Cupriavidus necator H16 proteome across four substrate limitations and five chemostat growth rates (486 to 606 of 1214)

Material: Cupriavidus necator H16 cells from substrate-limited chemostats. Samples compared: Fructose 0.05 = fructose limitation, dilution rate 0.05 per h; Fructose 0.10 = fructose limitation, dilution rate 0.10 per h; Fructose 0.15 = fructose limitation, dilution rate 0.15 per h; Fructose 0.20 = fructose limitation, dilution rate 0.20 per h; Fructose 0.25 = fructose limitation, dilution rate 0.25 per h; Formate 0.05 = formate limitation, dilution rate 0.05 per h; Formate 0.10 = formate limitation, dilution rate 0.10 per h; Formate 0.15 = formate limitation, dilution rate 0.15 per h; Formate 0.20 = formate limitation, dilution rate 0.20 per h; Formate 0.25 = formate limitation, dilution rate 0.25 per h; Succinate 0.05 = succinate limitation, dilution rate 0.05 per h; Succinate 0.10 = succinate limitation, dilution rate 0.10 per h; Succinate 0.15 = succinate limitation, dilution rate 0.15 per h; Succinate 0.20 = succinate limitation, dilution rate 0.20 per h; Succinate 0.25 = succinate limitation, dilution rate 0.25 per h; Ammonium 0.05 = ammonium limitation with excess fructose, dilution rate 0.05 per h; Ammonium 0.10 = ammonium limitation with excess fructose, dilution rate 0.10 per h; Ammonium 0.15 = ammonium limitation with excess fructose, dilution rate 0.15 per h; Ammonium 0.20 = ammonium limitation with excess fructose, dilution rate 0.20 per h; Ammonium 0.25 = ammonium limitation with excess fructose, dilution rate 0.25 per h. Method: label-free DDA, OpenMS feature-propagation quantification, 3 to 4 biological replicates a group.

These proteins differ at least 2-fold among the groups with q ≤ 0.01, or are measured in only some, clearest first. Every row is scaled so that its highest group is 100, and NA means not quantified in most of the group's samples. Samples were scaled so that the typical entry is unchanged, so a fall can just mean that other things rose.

gene	accession	protein_name	Fructose 0.05	Fructose 0.10	Fructose 0.15	Fructose 0.20	Fructose 0.25	Formate 0.05	Formate 0.10	Formate 0.15	Formate 0.20	Formate 0.25	Succinate 0.05	Succinate 0.10	Succinate 0.15	Succinate 0.20	Succinate 0.25	Ammonium 0.05	Ammonium 0.10	Ammonium 0.15	Ammonium 0.20	Ammonium 0.25
gcl	Q0K5R5	Glyoxylate carboligase	29	15	24	26	19	89	100	63	59	50	11	7	10	9	14	40	10	25	14	19
H16_A0147	Q0KFC2	Alpha/beta fold hydrolase	73	34	29	21	20	84	70	84	49	43	100	69	58	79	43	64	43	29	30	23
H16_B1155	Q0K228	Alpha/beta hydrolase	18	51	28	6	16	100	67	45	23	29	77	62	52	72	23	43	41	36	10	7
PHG414	Q7WWS8	NAD(P)/FAD-dependent oxidoreductase	77	7	51	83	100	15	22	55	45	37	10	15	11	5	10	28	43	56	60	74
stbB2	Q0K3B6	Ribonuclease VapC	14	77	69	26	41	34	73	57	72	61	10	57	40	56	50	7	30	100	37	46
galU	Q0K840	UTP--glucose-1-phosphate uridylyltransferase	39	28	29	38	33	100	76	71	49	56	62	58	55	49	62	26	24	27	34	31
PHG330	Q7WX12	PRTRC system protein D	25	19	18	21	24	21	29	27	26	19	25	20	22	24	30	41	37	51	100	63
H16_B2435	Q0JYF7	Response regulator, NarL-family	51	58	41	29	28	66	50	31	13	22	52	36	28	8	3	91	100	57	23	26
cyoA1	Q0KCQ9	Ubiquinol oxidase subunit 2	15	16	26	24	100	9	20	94	92	69	13	9	20	17	99	19	25	30	35	14
H16_B0756	Q0K371	Enoyl-CoA hydratase	85	99	73	32	29	100	78	61	35	43	71	61	49	40	14	35	18	30	34	26
H16_A1537	Q0KBF2	Alpha/beta hydrolase	82	98	81	96	87	50	15	33	12	24	61	30	100	77	41	9	7	6	14	14
H16_B0701	Q0K3C6	UPF0229 protein H16_B0701	58	30	33	25	9	100	44	24	22	16	95	54	33	27	13	69	49	24	28	28
H16_B1406	Q0K1C9	Predicted nucleoside-diphosphate-sugar epimerase	97	51	42	49	100	54	25	31	11	18	40	16	11	12	9	51	26	32	31	36
asdA	Q0K7D7	Aminotransferase	77	43	35	22	33	100	24	19	21	24	62	34	22	16	21	27	24	27	33	23
vapI	Q0K0W4	Addiction module antidote protein, HigA family	10	8	22	16	NA	27	4	NA	NA	NA	18	25	52	34	68	27	73	58	100	89
H16_A2978	Q0K7G7	Acyl-CoA synthetase	100	81	73	61	48	38	30	15	20	20	47	54	44	17	23	11	13	30	29	30
cysD	Q0K7E9	Sulfate adenylyltransferase subunit 2	11	33	27	30	41	25	40	51	60	65	30	41	48	72	100	16	23	37	19	26
urtA	Q0KCQ5	ABC-type transporter, periplasmic component: HAAT family	40	24	25	30	22	20	23	21	21	21	25	24	24	18	24	45	100	58	23	24
pilM	Q0K663	Type IV pilus assembly protein PilM	47	58	45	35	45	98	69	39	27	23	100	69	71	81	47	34	75	73	38	49
H16_A1800	Q0KAR6	Carboxymuconolactone decarboxylase family protein	100	71	42	10	24	33	29	21	20	24	33	18	22	14	6	66	58	49	18	27
fusA	Q0K611	Elongation factor G	34	52	64	70	84	27	42	53	56	69	30	47	53	59	89	43	65	82	79	100
H16_B1128	Q0K255	ABC transporter substrate-binding protein	100	53	56	60	74	27	49	22	33	17	64	46	34	28	10	53	50	35	55	44
xdhC1	Q0KCW4	Xanthine dehydrogenase accessory protein XdhC	16	18	11	6	12	7	17	9	6	8	13	8	11	9	3	100	63	40	21	20
rfaF2	Q0KD70	Lipopolysaccharide heptosyltransferase 1	36	59	62	87	100	22	36	38	38	43	33	30	39	42	56	36	39	49	55	60
clpB2	Q0JYG4	ATP-dependent protease Clp, ATPase subunit	56	40	17	18	22	26	54	52	63	88	30	83	94	100	61	16	35	56	8	26
H16_A3703	Q0K5G2	Thioredoxin	59	70	49	44	46	70	67	55	45	50	81	65	67	100	57	16	15	22	24	25
H16_B1664	Q0K0M5	Outer membrane lipoprotein carrier protein LolA	22	14	16	22	34	59	50	85	68	66	37	48	74	100	99	34	63	39	44	34
acrC4	Q0KAT8	Cation/multidrug efflux system outer membrane porin	4	NA	NA	40	57	63	100	53	91	76	67	42	48	22	10	NA	NA	NA	NA	15
H16_A1195	Q0KCD5	Beta-lactamase	4	4	11	11	14	11	54	100	85	61	6	8	6	9	53	18	15	35	71	31
H16_A3100	Q0K746	Predicted enzyme related to lactoylglutathione lyase	35	41	37	21	27	52	37	25	19	25	34	42	50	35	18	38	63	75	100	52
aroG1	Q0KCK8	Phospho-2-dehydro-3-deoxyheptonate aldolase	42	55	67	77	88	23	32	34	45	44	27	47	67	68	100	63	67	87	76	93
H16_A1732	Q0KAW5	Amidase	6	23	10	9	8	26	21	24	11	19	32	35	48	43	100	42	54	21	8	16
H16_A0125	Q0KFE4	Allophanate hydrolase subunit 2	36	3	33	72	43	53	36	65	92	69	100	24	36	9	36	65	30	85	95	62
H16_B0314	Q0K4G0	Transcriptional regulator, GntR-family	14	9	26	22	100	4	10	8	17	10	4	9	8	7	9	6	7	20	80	29
H16_A1555	Q0KBD4	Probable extra-cytoplasmic solute receptor	89	71	51	41	25	100	66	51	38	49	91	66	66	57	37	62	58	51	36	42
mog	Q0K885	Molybdopterin adenylyltransferase	92	68	60	100	51	72	83	72	54	55	81	83	77	54	37	39	29	36	27	23
H16_B0912	Q0K2S0	Probable extra-cytoplasmic solute receptor	100	95	40	45	18	57	32	25	16	18	91	24	27	37	5	14	17	10	5	11
H16_B1854	Q0K038	Alpha/beta fold hydrolase	7	8	10	12	26	28	37	23	100	92	10	20	18	14	21	21	18	18	23	22
glnA3	Q0JZ51	Glutamine synthetase	5	26	12	12	27	46	31	100	52	39	30	66	39	96	73	21	14	6	6	10
wcaJ	Q0K7Q9	Exopolysaccharide biosynthesis polyprenyl glycosylphosphotransferase	7	18	22	61	46	15	18	37	45	59	12	17	25	52	100	7	20	22	13	17
H16_B2397	Q0JYJ5	Acetyltransferase	100	72	47	59	27	48	48	33	34	25	82	58	40	34	8	82	63	34	25	34
prpC2	Q0K8F3	Citrate synthase	37	34	32	43	33	75	87	100	63	61	53	41	40	32	47	39	38	38	27	33
lapB	Q0KDH3	Lipopolysaccharide assembly protein B	4	4	5	14	10	63	28	100	30	32	22	12	14	17	10	12	35	36	19	19
H16_A3406	Q0K697	Diadenosine tetraphosphate (Ap4A) hydrolase or other HIT family hydrolase	100	35	29	27	23	15	12	6	11	7	17	20	14	6	11	62	59	68	30	63
H16_A1397	Q0KBT8	ABC transporter ATP-binding protein	47	40	45	53	64	12	31	36	48	32	27	37	55	36	100	62	45	50	88	75
cisY	Q0K8G2	Citrate synthase	30	38	43	58	67	30	42	95	100	93	24	35	53	54	74	29	31	44	53	67
ohrR	Q0K4W5	MarR family transcriptional regulator	100	74	46	17	25	37	90	16	44	26	10	4	3	3	8	NA	NA	22	19	NA
H16_A3576	Q0K5T7	C-type cytochrome	21	14	80	100	9	56	82	81	78	92	36	99	89	82	93	14	13	34	23	59
aspS	Q0KEG8	Aspartate--tRNA(Asp/Asn) ligase	33	38	42	55	64	33	38	61	60	68	26	39	53	68	100	40	45	59	59	70
sdhA	Q0K8F9	Succinate dehydrogenase flavoprotein subunit	36	34	44	64	64	28	32	47	44	44	41	53	50	67	100	60	68	71	66	57
H16_B2463	Q0JYC9	ABC-type transporter, duplicated ATPase domains:PepT family	8	28	22	15	30	27	25	31	24	35	22	29	38	71	100	14	11	20	13	25
hisJ	Q0KFM2	ABC-type transporter, periplasmic component: PAAT family	100	59	55	26	25	44	39	36	31	30	57	53	49	38	24	38	52	39	37	47
H16_A3662	Q0K5K2	ABC transporter ATP-binding protein	13	23	32	23	100	6	14	13	21	26	16	19	8	6	5	9	14	36	81	36
H16_B0054	Q0K564	GntR family transcriptional regulator	100	62	57	54	43	60	48	34	35	23	85	55	46	38	45	84	70	44	33	36
H16_B2452	Q0JYE0	Acetolactate synthase large subunit	6	14	13	25	25	56	26	49	22	40	42	42	46	60	100	8	11	14	23	20
asd	Q0K8H1	Aspartate-semialdehyde dehydrogenase	40	37	51	58	59	30	43	60	68	70	50	74	83	84	100	31	36	38	44	42
hupB	Q7WX14	Putative histone-like protein	24	47	18	46	55	18	36	21	24	17	24	23	24	14	18	35	27	40	100	73
H16_B0606	Q0K3M1	Probable extra-cytoplasmic solute receptor	71	48	41	24	17	100	41	64	36	24	55	52	38	43	11	23	19	17	14	31
thiE	Q0KF30	Thiamine monophosphate synthase	27	34	59	100	62	34	33	31	41	31	37	38	37	47	57	20	29	35	35	36
H16_A3020	Q0K7C6	ABC transporter ATP-binding protein	12	24	42	26	34	23	22	31	27	21	22	27	18	27	11	98	100	55	33	34
ogt	Q0JY42	Methylated-DNA--protein-cysteine methyltransferase	100	64	38	14	48	51	53	26	24	21	43	51	38	32	32	11	13	16	11	9
narX	Q7WX77	Sensor protein	6	6	10	35	47	22	4	11	39	100	8	6	6	4	48	46	35	51	25	24
H16_B0480	Q0K3Z7	Probable extra-cytoplasmic solute receptor	66	NA	NA	39	5	80	42	100	81	68	NA	NA	NA	NA	NA	55	NA	NA	NA	22
ilvC	Q0KCU2	Ketol-acid reductoisomerase (NADP(+))	19	24	35	58	61	25	37	60	57	65	33	42	35	55	100	45	57	67	67	72
H16_B0610	Q0K3L7	DUF899 domain-containing protein	28	12	14	17	17	100	63	76	76	54	55	31	43	11	21	25	14	30	29	26
PHG308	Q7WX34	PRTRC system protein B	74	23	29	18	6	10	15	10	7	8	8	19	15	18	100	8	4	10	12	10
H16_B0061	Q0K557	ABC transporter permease	98	70	50	45	34	43	42	26	25	26	77	82	60	57	26	51	100	45	45	44
H16_B2155	Q0JZ87	Probable extra-cytoplasmic solute receptor	49	49	66	100	28	28	21	5	14	8	49	76	23	32	36	17	11	7	14	7
H16_A0883	Q0KD91	Uncharacterized protein	100	14	24	19	13	12	9	9	7	7	7	10	13	5	8	10	13	7	12	11
cbbYC	P40119	Protein CbbY, chromosomal	14	12	18	17	28	61	63	69	100	96	30	27	23	13	8	79	69	76	22	43
rfbF	Q0K7Q2	Glucose-1-phosphate cytidylyltransferase	47	67	86	81	100	17	22	36	42	41	33	52	85	43	55	54	51	86	86	65
H16_A3237	Q0K6Q9	Response regulator containing sigma54 activator and Fis-type DNA-binding domains	81	47	85	61	57	23	28	42	46	49	20	20	25	13	13	100	49	68	88	76
H16_B0441	Q0K435	DUF4239 domain-containing protein	23	16	36	44	85	43	29	61	100	77	17	26	27	17	80	9	37	42	15	61
ibpA2	Q0KBR2	Hsp20/alpha crystallin family protein	100	61	35	18	20	30	25	18	19	23	32	27	38	23	9	16	10	10	15	13
H16_B0964	Q0K2L9	Cyclase family protein	37	58	42	39	33	77	67	48	100	81	53	45	40	70	56	18	19	24	26	24
lytT	Q0K9J1	Response regulator containing a LytTR DNA-binding domain	100	50	49	40	31	46	40	19	19	13	62	38	36	20	10	54	21	39	37	50
H16_B2499	Q0JY93	Penicillin G acylase	100	67	56	28	26	23	24	18	23	25	47	42	38	33	23	29	37	31	40	38
lysS	Q0KCG3	Lysine--tRNA ligase	43	58	58	56	94	35	58	84	100	98	34	55	62	68	96	60	65	75	74	96
fliN	Q0K3R2	Flagellar motor switch protein FliN	80	76	54	32	61	10	13	25	13	25	12	35	74	100	27	37	98	74	58	83
H16_B1649	Q0K0P0	Histone-like nucleoid-structuring protein	15	18	16	12	27	36	37	36	39	38	29	32	31	22	19	84	99	81	54	100
H16_B1688	Q0K0K1	Pyoverdine biosynthesis regulatory protein	21	62	62	28	30	20	80	41	28	26	100	99	38	38	22	24	17	13	23	18
mmsB	Q0K1Z3	3-hydroxyisobutyrate dehydrogenase	81	98	75	41	70	100	64	37	39	32	80	34	31	25	14	37	47	40	68	80
leuS	Q0K707	Leucine--tRNA ligase	48	48	68	97	98	29	40	54	66	59	31	48	58	69	100	47	38	54	89	77
H16_B0686	Q0K3E1	LysR family transcriptional regulator	80	100	74	64	42	54	44	35	29	30	62	43	54	68	79	23	19	32	19	21
cycS1	Q0KDE6	histidine kinase	33	39	40	19	20	57	30	65	39	53	66	34	45	100	70	28	24	27	8	19
H16_B1822	Q0K070	Probable extra-cytoplasmic solute receptor	32	8	11	33	71	31	64	81	37	58	54	19	57	100	85	19	42	36	11	44
H16_A3428	Q0K675	Probable extra-cytoplasmic solute receptor	100	62	57	30	19	76	50	21	32	16	98	55	57	55	19	12	25	30	34	35
phoD	Q0K2Z0	Metallophosphatase	15	30	51	42	37	19	3	16	18	13	17	12	18	23	100	4	5	12	37	66
hupB3	Q0K1U9	DNA-binding protein HU family	100	59	55	51	54	63	47	34	32	34	65	55	52	45	19	60	51	45	56	50
H16_B0424	Q0K452	Predicted lactoylglutathione lyase	9	37	25	22	35	15	37	100	12	56	30	30	81	96	75	7	5	14	26	24
H16_A0772	Q0KDK2	ABC-type transporter, periplasmic component: PAAT family	100	38	32	35	46	31	26	20	27	25	47	49	46	46	53	37	42	35	63	47
H16_A2220	Q0K9K4	Universal stress protein	58	37	31	100	76	58	30	22	34	43	52	23	21	40	52	42	22	19	11	19
H16_B1765	Q0K0C7	Dihydrolipoamide dehydrogenase (E3)	63	35	37	29	16	100	61	33	26	29	77	36	35	27	14	62	42	28	34	20
H16_B1145	Q0K238	Uncharacterized protein	50	19	24	30	30	100	57	18	15	8	58	44	48	55	50	32	44	19	21	25
H16_B0107	Q0K511	Diguanylate cyclase	6	20	36	24	19	49	50	100	72	79	32	25	16	11	23	63	34	48	34	27
H16_B0797	Q0K335	Cytosine deaminase-related enzyme	100	68	53	53	32	56	32	27	21	19	12	22	16	3	3	43	44	16	53	70
H16_B1215	Q0K1W9	GGDEF domain-containing protein	8	16	24	38	41	36	33	48	66	70	22	27	36	63	100	31	26	37	28	34
H16_B2084	Q0JZF8	Uncharacterized protein	100	87	65	63	42	51	44	28	34	32	70	70	49	40	39	14	32	26	27	18
H16_B2394	Q0JYJ8	Hypothetical membrane associated protein	100	53	60	63	29	60	71	47	51	33	68	70	47	49	27	45	12	36	26	33
H16_A0922	Q0KD53	6-hydroxynicotinate 3-monooxygenase	24	22	51	72	71	27	30	17	41	80	10	25	36	22	19	47	61	72	100	68
H16_B1111	Q0K272	Transcriptional regulator	93	100	80	54	79	44	46	31	29	61	38	57	43	20	7	43	62	41	57	50
pimD	Q0K4A2	Acyl-CoA dehydrogenase	30	48	18	29	15	5	35	60	58	82	21	29	65	100	55	9	10	20	17	24
cysG	Q0K7F1	uroporphyrinogen-III C-methyltransferase	30	17	9	13	4	100	36	34	15	16	31	13	11	30	11	7	9	7	4	4
H16_A1019	Q0KCW0	ABC-type transporter, periplasmic component: SulT family	100	59	60	48	48	44	35	24	26	32	48	37	34	31	20	23	12	13	60	25
H16_A0788	Q0KDI6	OmpA family protein	23	16	13	11	11	36	32	33	24	24	35	27	28	18	10	82	100	45	18	21
H16_A0925	Q0KD50	2,5-dihydroxypyridine 5,6-dioxygenase	20	18	19	27	26	41	36	20	24	24	18	16	21	18	15	100	56	62	50	39
fdx	Q0KCG6	2Fe-2S ferredoxin	86	83	44	38	30	88	100	78	60	66	97	82	71	48	40	45	28	32	27	21
H16_A0265	Q0KF04	LysR family transcriptional regulator	7	34	24	15	23	21	32	36	15	71	36	41	57	100	70	10	10	15	5	15
proS	Q0K6Q0	Proline--tRNA ligase	42	46	60	88	96	35	41	56	72	73	33	48	49	63	89	55	68	79	100	74
H16_A3487	Q0K616	Putative short chain dehydrogenase	73	80	56	23	36	100	66	64	51	55	99	70	68	64	14	17	21	24	21	26
H16_A2608	Q0K8I1	Uncharacterized membrane protein, required for colicin V production	6	NA	9	20	39	60	78	78	100	40	43	74	37	24	6	26	82	22	5	11
clpC1	Q0KDX2	ATP-dependent protease Clp, ATPase subunit	19	79	62	100	71	12	23	5	46	68	10	18	25	37	43	12	44	14	19	29
pqiB	Q0KDU1	MCE family protein	23	20	54	52	58	6	24	24	32	6	13	22	7	9	24	42	100	42	65	30
nirS	Q0JYW5	Nitrite reductase	21	24	29	100	88	23	18	21	43	51	19	17	21	23	97	27	27	20	29	25
PHG134	Q7WXJ4	Integrase	12	21	20	48	23	69	55	49	31	42	100	78	51	72	59	23	9	12	14	14
H16_A0990	Q0KCY8	Outer membrane protein and related peptidoglycan-associated (Lipo)proteins	88	65	53	64	50	40	26	22	23	18	56	70	61	22	26	100	62	64	55	55
H16_A1469	Q0KBL7	Amidase	27	33	29	26	38	26	34	38	32	39	37	31	32	33	58	100	99	77	55	78
acmD	Q0K4E4	Amidohydrolase	92	100	39	47	11	50	43	31	34	22	33	47	26	19	5	59	34	32	78	51
H16_A2153	Q0K9S1	Probable extra-cytoplasmic solute receptor	100	69	48	33	26	48	48	33	27	35	53	49	34	48	32	17	22	25	28	30
H16_A1552	Q0KBD7	O-acetyl-ADP-ribose deacetylase	53	99	61	36	19	100	68	45	39	30	82	77	53	45	16	54	56	33	27	28
pat	Q0K5S7	N-acetyltransferase family protein	25	14	26	27	29	9	14	12	24	12	16	14	18	20	19	30	100	53	34	31